Leaf metabolites of young maize under heat stress and southern leaf blight infection

Third leaves of 14-day-old maize plants were spot-inoculated either with spores of Cochliobolus heterostrophus, the fungus that causes southern leaf blight, or with a mock Tween solution. Some plants were heat-stressed at 38°C before inoculation and then either returned to 28°C or kept at 38°C, while others stayed at 28°C throughout. Leaves were harvested 72 hours after inoculation and profiled for a targeted set of primary and defence-related metabolites. The hydroxycinnamic acid p-coumaric acid belongs to the phenylpropanoid pathway, which supplies lignin and phenolic defence compounds.

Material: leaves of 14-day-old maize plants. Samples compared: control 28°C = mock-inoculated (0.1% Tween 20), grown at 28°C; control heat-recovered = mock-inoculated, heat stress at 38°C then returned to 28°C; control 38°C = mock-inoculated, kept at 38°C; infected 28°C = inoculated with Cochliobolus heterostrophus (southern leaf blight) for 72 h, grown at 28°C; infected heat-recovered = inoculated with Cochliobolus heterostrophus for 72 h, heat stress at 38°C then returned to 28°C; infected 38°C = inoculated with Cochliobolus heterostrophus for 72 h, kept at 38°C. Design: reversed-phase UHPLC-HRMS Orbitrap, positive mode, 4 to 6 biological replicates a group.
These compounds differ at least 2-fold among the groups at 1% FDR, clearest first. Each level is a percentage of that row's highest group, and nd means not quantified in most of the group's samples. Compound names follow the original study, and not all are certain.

p-Coumaric acid: control 28°C = <1, control heat-recovered = 1, control 38°C = 2, infected 28°C = 100, infected heat-recovered = 42, infected 38°C = 65; Arginine: control 28°C = 3, control heat-recovered = 2, control 38°C = 5, infected 28°C = 80, infected heat-recovered = 100, infected 38°C = 37; Isocitric acid: control 28°C = 6, control heat-recovered = 9, control 38°C = 11, infected 28°C = 71, infected heat-recovered = 100, infected 38°C = 47; myo-Inositol: control 28°C = 15, control heat-recovered = 35, control 38°C = 100, infected 28°C = 13, infected heat-recovered = 7, infected 38°C = 53; Glyceric acid: control 28°C = 71, control heat-recovered = 100, control 38°C = 10, infected 28°C = 77, infected heat-recovered = 61, infected 38°C = 26; 3-Phosphoglyceric acid: control 28°C = 61, control heat-recovered = 100, control 38°C = 41, infected 28°C = 9, infected heat-recovered = 11, infected 38°C = 8; Lysine: control 28°C = 19, control heat-recovered = 26, control 38°C = 38, infected 28°C = 62, infected heat-recovered = 100, infected 38°C = 54.

p-Coumaric acid is barely detected in mock-inoculated leaves and is highest in infected leaves at 28°C, with lower levels in infected plants that had been heat-stressed. This fits an induced phenylpropanoid defence that heat weakens. Arginine, isocitric acid and lysine are also highest in infected groups, and myo-inositol peaks in mock leaves kept at 38°C; note that infected leaf extracts include lesion tissue and fungal material.